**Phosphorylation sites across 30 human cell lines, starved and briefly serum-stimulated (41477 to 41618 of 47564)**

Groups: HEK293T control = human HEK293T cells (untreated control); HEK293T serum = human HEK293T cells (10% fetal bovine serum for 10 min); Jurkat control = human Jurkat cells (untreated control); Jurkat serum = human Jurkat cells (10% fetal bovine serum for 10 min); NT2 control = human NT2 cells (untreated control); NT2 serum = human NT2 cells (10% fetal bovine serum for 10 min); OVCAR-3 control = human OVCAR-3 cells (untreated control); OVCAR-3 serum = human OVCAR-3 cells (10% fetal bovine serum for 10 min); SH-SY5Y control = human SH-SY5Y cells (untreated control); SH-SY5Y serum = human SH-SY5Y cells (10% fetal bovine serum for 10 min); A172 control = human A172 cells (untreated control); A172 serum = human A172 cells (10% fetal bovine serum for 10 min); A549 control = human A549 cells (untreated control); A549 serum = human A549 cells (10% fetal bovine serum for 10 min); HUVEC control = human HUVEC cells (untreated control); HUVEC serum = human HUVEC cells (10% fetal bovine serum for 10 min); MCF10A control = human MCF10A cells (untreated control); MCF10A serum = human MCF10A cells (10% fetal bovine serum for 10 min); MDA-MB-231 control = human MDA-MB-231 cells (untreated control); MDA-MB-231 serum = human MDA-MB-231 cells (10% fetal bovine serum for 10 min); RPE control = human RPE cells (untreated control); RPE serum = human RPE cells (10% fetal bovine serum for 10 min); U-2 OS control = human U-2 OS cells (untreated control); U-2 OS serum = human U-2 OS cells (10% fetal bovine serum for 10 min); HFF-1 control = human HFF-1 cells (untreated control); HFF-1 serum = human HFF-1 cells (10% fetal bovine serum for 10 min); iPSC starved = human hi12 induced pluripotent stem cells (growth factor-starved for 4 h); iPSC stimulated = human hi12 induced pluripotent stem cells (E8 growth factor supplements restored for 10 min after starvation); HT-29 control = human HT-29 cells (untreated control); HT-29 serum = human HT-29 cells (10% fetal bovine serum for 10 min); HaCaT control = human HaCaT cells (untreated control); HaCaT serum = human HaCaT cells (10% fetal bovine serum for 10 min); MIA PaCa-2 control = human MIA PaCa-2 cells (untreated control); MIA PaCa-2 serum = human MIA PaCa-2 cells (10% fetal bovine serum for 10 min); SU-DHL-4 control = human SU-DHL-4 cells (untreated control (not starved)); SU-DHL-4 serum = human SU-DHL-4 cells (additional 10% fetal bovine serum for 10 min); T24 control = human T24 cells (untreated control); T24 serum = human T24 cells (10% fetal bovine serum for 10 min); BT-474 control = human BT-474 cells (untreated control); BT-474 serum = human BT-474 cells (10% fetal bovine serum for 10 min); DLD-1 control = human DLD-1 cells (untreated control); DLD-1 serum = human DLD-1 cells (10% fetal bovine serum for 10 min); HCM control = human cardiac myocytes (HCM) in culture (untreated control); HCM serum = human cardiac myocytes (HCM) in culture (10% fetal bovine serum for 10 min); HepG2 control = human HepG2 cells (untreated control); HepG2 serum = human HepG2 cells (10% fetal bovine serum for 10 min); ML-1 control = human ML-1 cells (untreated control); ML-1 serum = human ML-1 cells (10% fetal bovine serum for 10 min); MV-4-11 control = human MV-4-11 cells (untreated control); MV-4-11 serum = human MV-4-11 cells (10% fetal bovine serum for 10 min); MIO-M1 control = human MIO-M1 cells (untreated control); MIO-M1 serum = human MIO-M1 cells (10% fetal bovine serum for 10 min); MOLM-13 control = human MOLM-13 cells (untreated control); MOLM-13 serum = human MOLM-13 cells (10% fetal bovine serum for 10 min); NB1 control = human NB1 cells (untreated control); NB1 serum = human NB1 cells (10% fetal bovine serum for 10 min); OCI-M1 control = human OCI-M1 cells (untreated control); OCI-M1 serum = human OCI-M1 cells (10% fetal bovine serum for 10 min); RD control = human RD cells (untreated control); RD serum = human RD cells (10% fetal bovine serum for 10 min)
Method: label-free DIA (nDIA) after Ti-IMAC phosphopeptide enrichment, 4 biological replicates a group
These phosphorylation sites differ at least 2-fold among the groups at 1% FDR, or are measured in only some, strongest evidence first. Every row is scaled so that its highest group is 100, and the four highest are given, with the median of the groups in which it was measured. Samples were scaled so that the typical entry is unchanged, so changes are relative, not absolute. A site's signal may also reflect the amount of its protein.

| Gene name | Residue | Accession | Protein name | Levels |
| --- | --- | --- | --- | --- |
| TIPIN | S194 | Q9BVW5 | TIMELESS-interacting protein | NT2 control (100), HEK293T control (24), HEK293T serum (15), NT2 serum (5) |
| PLEKHA6 | Y465 | Q9Y2H5 | Pleckstrin homology domain-containing family A member 6 | HaCaT control (100), HaCaT serum (9) |
| RFC3 | T76 | P40938 | Replication factor C subunit 3 | SU-DHL-4 control (100), Jurkat serum (53), Jurkat control (39), DLD-1 serum (32), median of 8 (24) |
| HNRNPLL | S415 | Q8WVV9 | Heterogeneous nuclear ribonucleoprotein L-like | DLD-1 control (100), DLD-1 serum (25), SH-SY5Y control (11), SH-SY5Y serum (9), median of 6 (9) |
| BCL9 | S37 | O00512 | B-cell CLL/lymphoma 9 protein | NT2 control (100), HEK293T serum (35), HEK293T control (15), NT2 serum (6) |
| TUBA1B | Y399 | P68363 | Tubulin alpha-1B chain | SU-DHL-4 control (100), SU-DHL-4 serum (94), MV-4-11 serum (23), MV-4-11 control (21) |
| PAX8 | S290 | Q06710 | Paired box protein Pax-8 | OVCAR-3 serum (100), ML-1 serum (97), OVCAR-3 control (88), ML-1 control (19) |
| MDN1 | S2492 | Q9NU22 | Midasin | iPSC stimulated (100), iPSC starved (75), MOLM-13 control (66), MOLM-13 serum (52), median of 6 (52) |
| SRGAP2 | S435 | O75044 | SLIT-ROBO Rho GTPase-activating protein 2 | MIO-M1 serum (100), HCM control (76), HCM serum (59), MIO-M1 control (4) |
| NUP153 | S1094 | P49790 | Nuclear pore complex protein Nup153 | RPE serum (100), ML-1 serum (83), MCF10A serum (77), HFF-1 serum (47), median of 10 (21) |
| ARID1B | S715 | Q8NFD5 | AT-rich interactive domain-containing protein 1B | SU-DHL-4 serum (100), SH-SY5Y serum (73), SU-DHL-4 control (42), U-2 OS serum (31), median of 6 (31) |
| MAP7 | S201 | Q14244 | Ensconsin | OVCAR-3 control (100), OVCAR-3 serum (7) |
| INA | S487 | Q16352 | Alpha-internexin | SH-SY5Y control (100), SH-SY5Y serum (69), NT2 control (29), iPSC starved (11), median of 6 (11) |
| KIAA1671 | S1136 | Q9BY89 | Uncharacterized protein KIAA1671 | RPE serum (100), MDA-MB-231 serum (85), RPE control (47), HCM serum (11), median of 6 (11) |
| PACSIN2 | S305 | Q9UNF0 | Protein kinase C and casein kinase substrate in neurons protein 2 | HT-29 serum (100), HT-29 control (5) |
| SCD | T166 | O00767 | Stearoyl-CoA desaturase | HaCaT control (100), HaCaT serum (4) |
| JAK1 | S537 | P23458 | Tyrosine-protein kinase JAK1 | DLD-1 serum (100), HCM control (72), HepG2 serum (54), HCM serum (51), median of 8 (45) |
| BLTP1 | S2601 | Q2LD37 | Bridge-like lipid transfer protein family member 1 | ML-1 control (100), OVCAR-3 control (82), HT-29 serum (63), ML-1 serum (60), median of 6 (60) |
| AP2B1 | Y737 | P63010 | AP-2 complex subunit beta | NB1 serum (100), MV-4-11 control (61), NB1 control (44), MV-4-11 serum (27), median of 6 (27) |
| RBM20 | S977 | Q5T481 | RNA-binding protein 20 | RD control (100), RD serum (6) |
| CDK5 | T221 | Q00535 | Cyclin-dependent kinase 5 | ML-1 control (100), MOLM-13 serum (94), MOLM-13 control (91), ML-1 serum (70), median of 6 (70) |
| HIPK1 | S1047 | Q86Z02 | Homeodomain-interacting protein kinase 1 | MV-4-11 control (100), MV-4-11 serum (97), MOLM-13 control (45), Jurkat control (25), median of 8 (22) |
| ANP32B | S104 | Q92688 | Acidic leucine-rich nuclear phosphoprotein 32 family member B | MV-4-11 control (100), MV-4-11 serum (68), ML-1 control (65), ML-1 serum (52), median of 6 (52) |
| ZNF503 | S417 | Q96F45 | Zinc finger protein 503 | HEK293T control (100), HEK293T serum (88), OVCAR-3 control (40), ML-1 control (22), median of 6 (22) |
| ST13 | S359 | P50502 | Hsc70-interacting protein | HepG2 control (100), HepG2 serum (86), MV-4-11 serum (82), OCI-M1 control (50), median of 10 (46) |
| BTG3 | S169 | Q14201 | Protein BTG3 | NB1 control (100), NB1 serum (6) |
| SPAG5 | S944 | Q96R06 | Sperm-associated antigen 5 | iPSC stimulated (100), Jurkat control (69), iPSC starved (64), MDA-MB-231 serum (58), median of 16 (28) |
| TSPYL2 | S17 | Q9H2G4 | Testis-specific Y-encoded-like protein 2 | T24 serum (100), T24 control (4) |
| PITPNM1 | S326 | O00562 | Membrane-associated phosphatidylinositol transfer protein 1 | HaCaT control (100), A172 serum (82), A172 control (70), HaCaT serum (65), median of 10 (29) |
| CCDC88C | T1954 | Q9P219 | Protein Daple | BT-474 serum (100), NB1 control (89), BT-474 control (74), iPSC starved (64), median of 14 (35) |
| ATXN7L2 | S20 | Q5T6C5 | Ataxin-7-like protein 2 | Jurkat control (100), Jurkat serum (92), OCI-M1 serum (54), BT-474 control (47), median of 14 (17) |
| HCN3 | S559 | Q9P1Z3 | Potassium/sodium hyperpolarization-activated cyclic nucleotide-gated channel 3 | NB1 serum (100), NB1 control (13) |
| KCNJ8 | S6 | Q15842 | ATP-sensitive inward rectifier potassium channel 8 | HCM control (100), NB1 serum (55), HCM serum (18), NB1 control (10) |
| PDZD2 | S1829 | O15018 | PDZ domain-containing protein 2 | MCF10A serum (100), MCF10A control (93), BT-474 control (44), BT-474 serum (8) |
| AHNAK2 | S2835 | Q8IVF2 | Protein AHNAK2 | HCM control (100), MIO-M1 control (43), HCM serum (37), MIO-M1 serum (11) |
| BMI1 | S251 | P35226 | Polycomb complex protein BMI-1 | Jurkat control (100), SH-SY5Y serum (60), T24 serum (44), SH-SY5Y control (39), median of 8 (27) |
| BRD7 | S291 | Q9NPI1 | Bromodomain-containing protein 7 | OCI-M1 control (100), U-2 OS serum (85), RD control (55), RD serum (49), median of 8 (38) |
| AHNAK | S5397 | Q09666 | Neuroblast differentiation-associated protein AHNAK | HT-29 serum (100), SU-DHL-4 control (32), HT-29 control (17), SU-DHL-4 serum (3) |
| RARS1 | S329 | P54136 | Arginine--tRNA ligase, cytoplasmic | Jurkat serum (100), MOLM-13 serum (84), SH-SY5Y serum (83), OCI-M1 serum (80), median of 12 (68) |
| CCDC77 | T4 | Q9BR77 | Coiled-coil domain-containing protein 77 | RD serum (100), RD control (65), NB1 control (57), MIO-M1 control (52), median of 10 (32) |
| TMEM176B | S258 | Q3YBM2 | Transmembrane protein 176B | NB1 control (100), NB1 serum (69), HUVEC control (15), HUVEC serum (6) |
| FLNA | S2131 | P21333 | Filamin-A | A549 control (100), A549 serum (7) |
| SP4 | T579 | Q02446 | Transcription factor Sp4 | RD serum (100), BT-474 serum (71), BT-474 control (45), RD control (5) |
| RACK1 | T2 | P63244 | Small ribosomal subunit protein RACK1 | SU-DHL-4 control (100), SU-DHL-4 serum (69), MOLM-13 serum (23), MOLM-13 control (21) |
| DNM2 | S302 | P50570 | Dynamin-2 | BT-474 control (100), BT-474 serum (4) |
| C2CD3 | S263 | Q4AC94 | C2 domain-containing protein 3 | T24 serum (100), T24 control (6) |
| CLASP2 | S503 | O75122 | CLIP-associating protein 2 | SU-DHL-4 serum (100), SU-DHL-4 control (94), Jurkat control (62), Jurkat serum (6) |
| TIMM8A | T27 | O60220 | Mitochondrial import inner membrane translocase subunit Tim8 A | U-2 OS serum (100), U-2 OS control (11) |
| VPS13B | S1010 | Q7Z7G8 | Intermembrane lipid transfer protein VPS13B | ML-1 serum (100), ML-1 control (62), T24 serum (60), T24 control (5) |
| ANKRD50 | S1248 | Q9ULJ7 | Ankyrin repeat domain-containing protein 50 | NB1 control (100), NB1 serum (71), HUVEC serum (34), HUVEC control (5) |
| RPL10A | S136 | P62906 | Large ribosomal subunit protein uL1 | MOLM-13 control (100), MOLM-13 serum (83), OCI-M1 control (24), SU-DHL-4 control (22), median of 6 (22) |
| ATP2B1 | Y1129 | P20020 | Plasma membrane calcium-transporting ATPase 1 | HT-29 control (100), SH-SY5Y serum (97), HT-29 serum (84), SH-SY5Y control (21), median of 8 (13) |
| GPRC5C | S398 | Q9NQ84 | G-protein coupled receptor family C group 5 member C | ML-1 serum (100), ML-1 control (89), A549 serum (41), HepG2 serum (41), median of 10 (24) |
| PLEKHO2 | S433 | Q8TD55 | Pleckstrin homology domain-containing family O member 2 | HaCaT serum (100), HaCaT control (5) |
| KIF1C | T1001 | O43896 | Kinesin-like protein KIF1C | HCM serum (100), A172 serum (79), HaCaT serum (57), A172 control (49), median of 18 (23) |
| MCM2 | S608 | P49736 | DNA replication licensing factor MCM2 | MOLM-13 control (100), OCI-M1 serum (47), OCI-M1 control (37), MV-4-11 control (20), median of 6 (20) |
| KIF1C | S910 | O43896 | Kinesin-like protein KIF1C | SU-DHL-4 serum (100), SU-DHL-4 control (4) |
| KAT6A | Y383 | Q92794 | Histone acetyltransferase KAT6A | SU-DHL-4 serum (100), SU-DHL-4 control (30), MOLM-13 control (26), MOLM-13 serum (6) |
| TMC5 | S77 | Q6UXY8 | Transmembrane channel-like protein 5 | HT-29 serum (100), HT-29 control (9) |
| PDE3B | S533 | Q13370 | cGMP-inhibited 3',5'-cyclic phosphodiesterase 3B | MV-4-11 control (100), MV-4-11 serum (92), MOLM-13 serum (14), MOLM-13 control (4) |
| USP31 | S919 | Q70CQ4 | Ubiquitin carboxyl-terminal hydrolase 31 | MCF10A serum (100), DLD-1 serum (40), MCF10A control (38), OVCAR-3 serum (27), median of 10 (14) |
| BCLAF1 | T474 | Q9NYF8 | Bcl-2-associated transcription factor 1 | MCF10A serum (100), SH-SY5Y control (83), MIO-M1 serum (57), MCF10A control (48), median of 10 (20) |
| CLIP4 | S579 | Q8N3C7 | CAP-Gly domain-containing linker protein 4 | HaCaT control (100), HaCaT serum (100), NB1 serum (48), NB1 control (34), median of 8 (25) |
| TNIK | S568 | Q9UKE5 | TRAF2 and NCK-interacting protein kinase | HCM serum (100), NB1 serum (96), HCM control (27), NB1 control (22), median of 6 (22) |
| ATF1 | S72 | P18846 | Cyclic AMP-dependent transcription factor ATF-1 | HaCaT serum (100), T24 serum (50), SU-DHL-4 serum (46), HT-29 serum (42), median of 8 (26) |
| SH3KBP1 | S445 | Q96B97 | SH3 domain-containing kinase-binding protein 1 | HCM control (100), HT-29 control (61), ML-1 control (61), HCM serum (43), median of 6 (43) |
| CHRAC1 | S22 | Q9NRG0 | Chromatin accessibility complex protein 1 | MOLM-13 control (100), HT-29 serum (25), MOLM-13 serum (20), HT-29 control (5) |
| ZNF280D | S534 | Q6N043 | Zinc finger protein 280D | OCI-M1 serum (100), OCI-M1 control (5) |
| MIA2 | S1250 | Q96PC5 | Melanoma inhibitory activity protein 2 | BT-474 control (100), BT-474 serum (87), RPE control (77), RPE serum (27), median of 6 (27) |
| TLE2 | S271 | Q04725 | Transducin-like enhancer protein 2 | HUVEC control (100), HUVEC serum (84), BT-474 control (70), BT-474 serum (53), median of 8 (45) |
| EEA1 | S359 | Q15075 | Early endosome antigen 1 | DLD-1 control (100), MDA-MB-231 serum (47), HCM serum (40), RD serum (36), median of 12 (28) |
| ACD | S313 | Q96AP0 | Adrenocortical dysplasia protein homolog | U-2 OS control (100), OCI-M1 serum (36), OCI-M1 control (35), HepG2 serum (29), median of 12 (15) |
| ZNF750 | S136 and/or S140 | Q32MQ0 | Zinc finger protein 750 | OVCAR-3 control (100), OVCAR-3 serum (78), MCF10A control (48), BT-474 control (40), median of 6 (40) |
| UBR4 | S4117 | Q5T4S7 | E3 ubiquitin-protein ligase UBR4 | OCI-M1 serum (100), OCI-M1 control (74), SU-DHL-4 control (65), RD control (30), median of 6 (30) |
| ACOT9 | S223 | Q9Y305 | Acyl-coenzyme A thioesterase 9, mitochondrial | HUVEC serum (100), HUVEC control (64), MIA PaCa-2 serum (48), MIA PaCa-2 control (45), median of 12 (23) |
| CEP57 | T250 | Q86XR8 | Centrosomal protein of 57 kDa | Jurkat serum (100), OCI-M1 serum (82), Jurkat control (77), OCI-M1 control (70), median of 12 (53) |
| ITK | S563 | Q08881 | Tyrosine-protein kinase ITK/TSK | Jurkat serum (100), Jurkat control (8) |
| SLX4 | T590 | Q8IY92 | Structure-specific endonuclease subunit SLX4 | SU-DHL-4 serum (100), SU-DHL-4 control (98), MOLM-13 control (66), MOLM-13 serum (62), median of 16 (29) |
| VEPH1 | S518 | Q14D04 | Ventricular zone-expressed PH domain-containing protein homolog 1 | RPE serum (100), RPE control (6) |
| PHIP | S1456 | Q8WWQ0 | PH-interacting protein | NT2 control (100), NT2 serum (5) |
| ASAP2 | T803 | O43150 | Arf-GAP with SH3 domain, ANK repeat and PH domain-containing protein 2 | HUVEC control (100), HUVEC serum (94), MIA PaCa-2 serum (49), MIA PaCa-2 control (36), median of 6 (36) |
| CENPC | S769 | Q03188 | Centromere protein C | HT-29 serum (100), MIA PaCa-2 serum (76), MOLM-13 serum (70), MIA PaCa-2 control (67), median of 16 (26) |
| VAPA | S219 | Q9P0L0 | Vesicle-associated membrane protein-associated protein A | HT-29 serum (100), BT-474 serum (94), HepG2 serum (84), OCI-M1 serum (82), median of 22 (32) |
| CENPC | S170 | Q03188 | Centromere protein C | NT2 control (100), NT2 serum (93), T24 control (68), iPSC stimulated (54), median of 10 (26) |
| ADNP | S970 | Q9H2P0 | Activity-dependent neuroprotector homeobox protein | MV-4-11 serum (100), BT-474 serum (99), MOLM-13 serum (75), MOLM-13 control (58), median of 12 (44) |
| AMBRA1 | S697 | Q9C0C7 | Activating molecule in BECN1-regulated autophagy protein 1 | MV-4-11 serum (100), MV-4-11 control (5) |
| CIC | S1558 | Q96RK0 | Protein capicua homolog | MIO-M1 control (100), MIO-M1 serum (57), BT-474 control (33), ML-1 serum (29), median of 10 (17) |
| TNRC6A | S1951 | Q8NDV7 | Trinucleotide repeat-containing gene 6A protein | HaCaT control (100), ML-1 serum (90), A549 serum (88), HEK293T control (34), median of 8 (26) |
| GDI1 | S65 | P31150 | Rab GDP dissociation inhibitor alpha | NB1 serum (100), NB1 control (76), SH-SY5Y serum (12), SH-SY5Y control (12) |
| ILF3 | S816 | Q12906 | Interleukin enhancer-binding factor 3 | OCI-M1 control (100), OCI-M1 serum (100), DLD-1 control (49), BT-474 control (49), median of 6 (49) |
| RSRC1 | T279 | Q96IZ7 | Serine/Arginine-related protein 53 | MV-4-11 serum (100), MV-4-11 control (22), MOLM-13 control (5), MOLM-13 serum (3) |
| UBR4 | S2895 | Q5T4S7 | E3 ubiquitin-protein ligase UBR4 | HUVEC serum (100), iPSC stimulated (53), OCI-M1 serum (48), OVCAR-3 serum (42), median of 12 (33) |
| EVC | S158 | P57679 | EvC complex member EVC | HFF-1 serum (100), HFF-1 control (5) |
| FASN | S445 | P49327 | Fatty acid synthase | SU-DHL-4 control (100), SU-DHL-4 serum (8) |
| SHANK1 | Y900 | Q9Y566 | SH3 and multiple ankyrin repeat domains protein 1 | HUVEC serum (100), HUVEC control (94), HFF-1 serum (92), T24 serum (55), median of 6 (55) |
| STXBP5 | T1039 | Q5T5C0 | Syntaxin-binding protein 5 | OCI-M1 control (100), OCI-M1 serum (54), U-2 OS control (5), U-2 OS serum (5) |
| GPR143 | S343 | P51810 | G-protein coupled receptor 143 | iPSC stimulated (100), iPSC starved (78), RPE control (36), RPE serum (22) |
| ANP32A | S77 | P39687 | Acidic leucine-rich nuclear phosphoprotein 32 family member A | HaCaT control (100), SU-DHL-4 control (89), HaCaT serum (76), HT-29 serum (68), median of 12 (52) |
| ANKRD11 | S1847 | Q6UB99 | Ankyrin repeat domain-containing protein 11 | MV-4-11 control (100), MV-4-11 serum (74), NT2 serum (41), OCI-M1 serum (25), median of 6 (25) |
| POU2F2 | T49 | P09086 | POU domain, class 2, transcription factor 2 | HCM control (100), HCM serum (5) |
| CDK5 | S229 | Q00535 | Cyclin-dependent kinase 5 | SU-DHL-4 serum (100), SH-SY5Y serum (96), A172 control (46), A172 serum (45), median of 16 (15) |
| MAP3K4 | S1571 | Q9Y6R4 | Mitogen-activated protein kinase kinase kinase 4 | MOLM-13 serum (100), MOLM-13 control (94), ML-1 serum (15), OCI-M1 serum (14), median of 6 (14) |
| RAB8B | S112 | Q92930 | Ras-related protein Rab-8B | Jurkat control (100), T24 serum (82), T24 control (8), Jurkat serum (5) |
| FBXO5 | S310 | Q9UKT4 | F-box only protein 5 | iPSC starved (100), OCI-M1 control (72), OCI-M1 serum (47), U-2 OS serum (46), median of 12 (31) |
| ACLY | S478 | P53396 | ATP-citrate synthase | Jurkat serum (100), Jurkat control (86), SU-DHL-4 serum (58), SU-DHL-4 control (33), median of 8 (22) |
| IFT43 | S43 | Q96FT9 | Intraflagellar transport protein 43 homolog | HCM control (100), HCM serum (78), MIO-M1 serum (33), T24 control (26), median of 6 (26) |
| MYCBP2 | T3463 | O75592 | E3 ubiquitin-protein ligase MYCBP2 | MV-4-11 serum (100), MV-4-11 control (94), MDA-MB-231 control (23), MDA-MB-231 serum (15), median of 6 (15) |
| MARK2 | S479 | Q7KZI7 | Serine/threonine-protein kinase MARK2 | NT2 control (100), OVCAR-3 control (47), NT2 serum (17), OVCAR-3 serum (3) |
| NT5E | S520 | P21589 | 5'-nucleotidase | RPE control (100), HFF-1 control (83), A172 serum (77), RPE serum (54), median of 10 (40) |
| DAB2IP | S62 | Q5VWQ8 | Disabled homolog 2-interacting protein | RD control (100), RD serum (59), NT2 control (37), NT2 serum (26), median of 10 (23) |
| UTP14A | S78 | Q9BVJ6 | U3 small nucleolar RNA-associated protein 14 homolog A | HEK293T serum (100), HEK293T control (6) |
| PRDX3 | T234 | P30048 | Thioredoxin-dependent peroxide reductase, mitochondrial | HepG2 control (100), A172 control (46), ML-1 control (34), ML-1 serum (28), median of 10 (16) |
| RREB1 | T1318 | Q92766 | Ras-responsive element-binding protein 1 | RD control (100), RD serum (70), HaCaT control (68), HaCaT serum (6) |
| RUNX1 | T219 | Q01196 | Runt-related transcription factor 1 | MIO-M1 control (100), HaCaT control (50), MIO-M1 serum (47), U-2 OS serum (31), median of 10 (26) |
| PI4KA | S1763 | P42356 | Phosphatidylinositol 4-kinase alpha | HUVEC control (100), HUVEC serum (42), ML-1 control (22), ML-1 serum (8) |
| MTUS1 | S817 | Q9ULD2 | Microtubule-associated tumor suppressor 1 | A549 serum (100), A549 control (77), OVCAR-3 serum (26), OVCAR-3 control (17) |
| SCAF11 | S694 | Q99590 | Protein SCAF11 | SU-DHL-4 serum (100), SU-DHL-4 control (99), ML-1 control (84), MOLM-13 serum (73), median of 12 (54) |
| MSL1 | T358 | Q68DK7 | Male-specific lethal 1 homolog | SU-DHL-4 control (100), Jurkat serum (64), SU-DHL-4 serum (63), DLD-1 control (57), median of 8 (38) |
| KRT1 | S186 | P04264 | Keratin, type II cytoskeletal 1 | HaCaT control (100), HaCaT serum (57), MDA-MB-231 serum (19), MDA-MB-231 control (4) |
| SGCE | S362 | O43556 | Epsilon-sarcoglycan | HCM control (100), HCM serum (47), HFF-1 serum (15), MDA-MB-231 serum (8), median of 6 (8) |
| ZNF121 | S91 | P58317 | Zinc finger protein 121 | iPSC stimulated (100), MV-4-11 serum (69), NT2 serum (32), OCI-M1 serum (18), median of 10 (10) |
| TBKBP1 | S379 | A7MCY6 | TANK-binding kinase 1-binding protein 1 | NT2 control (100), NT2 serum (91), SH-SY5Y control (22), SH-SY5Y serum (16) |
| KIF16B | T1024 | Q96L93 | Kinesin-like protein KIF16B | HepG2 serum (100), HepG2 control (6) |
| SLC4A7 | S150 | Q9Y6M7 | Sodium bicarbonate cotransporter 3 | OVCAR-3 serum (100), OVCAR-3 control (5) |
| MYOM1 | S27 | P52179 | Myomesin-1 | Jurkat control (100), Jurkat serum (88), MV-4-11 serum (80), U-2 OS control (49), median of 10 (26) |
| MCOLN1 | S10 | Q9GZU1 | Mucolipin-1 | ML-1 control (100), NB1 serum (100), NB1 control (77), ML-1 serum (75), median of 6 (75) |
| CLASP1 | S562 | Q7Z460 | CLIP-associating protein 1 | SH-SY5Y control (100), SH-SY5Y serum (97), NT2 serum (39), NT2 control (4) |
| SLC4A7 | S1188 | Q9Y6M7 | Sodium bicarbonate cotransporter 3 | MIO-M1 control (100), A549 control (80), MDA-MB-231 control (80), MIO-M1 serum (70), median of 14 (47) |
| PKP2 | S312 | Q99959 | Plakophilin-2 | HepG2 control (100), HaCaT control (91), MCF10A control (52), DLD-1 control (45), median of 10 (25) |
| MAP7D2 | S721 | Q96T17 | MAP7 domain-containing protein 2 | NB1 control (100), NB1 serum (44), HEK293T control (16), HEK293T serum (4) |
| CPEB3 | S290 | Q8NE35 | Cytoplasmic polyadenylation element-binding protein 3 | NB1 control (100), NB1 serum (58), HepG2 control (17), RD serum (11), median of 6 (11) |
| CIT | T1345 | O14578 | Citron Rho-interacting kinase | HaCaT control (100), OVCAR-3 control (48), HT-29 serum (12), HT-29 control (12), median of 6 (12) |
| KIF20A | S528 | O95235 | Kinesin-like protein KIF20A | T24 serum (100), HaCaT serum (92), HaCaT control (80), OVCAR-3 serum (72), median of 18 (42) |
| ZC3H7A | Y28 | Q8IWR0 | Zinc finger CCCH domain-containing protein 7A | A172 control (100), A172 serum (79), RPE serum (61), MOLM-13 serum (52), median of 10 (47) |
| DDX6 | Y440 | P26196 | Probable ATP-dependent RNA helicase DDX6 | NB1 control (100), NB1 serum (7) |
| BAZ2B | S459 | Q9UIF8 | Bromodomain adjacent to zinc finger domain protein 2B | Jurkat serum (100), Jurkat control (69), OVCAR-3 control (34), OVCAR-3 serum (33), median of 6 (33) |
| PCDH10 | S898 | Q9P2E7 | Protocadherin-10 | iPSC stimulated (100), iPSC starved (36), HEK293T serum (28), HEK293T control (3) |
| NOP56 | T538 | O00567 | Nucleolar protein 56 | SU-DHL-4 serum (100), OVCAR-3 serum (71), OVCAR-3 control (36), OCI-M1 control (27), median of 10 (17) |
| SRRM2 | S1424 | Q9UQ35 | Serine/arginine repetitive matrix protein 2 | iPSC starved (100), iPSC stimulated (4) |
| SNW1 | S182 | Q13573 | SNW domain-containing protein 1 | T24 control (100), SH-SY5Y control (99), SH-SY5Y serum (95), HEK293T control (94), median of 18 (46) |
| THEMIS | Y546 and/or S548 and/or S549 | Q8N1K5 | Protein THEMIS | T24 control (100), T24 serum (74), Jurkat control (72), MV-4-11 control (72), median of 22 (44) |
| ENSA | Y64 | O43768 | Alpha-endosulfine | MCF10A serum (100), MCF10A control (11) |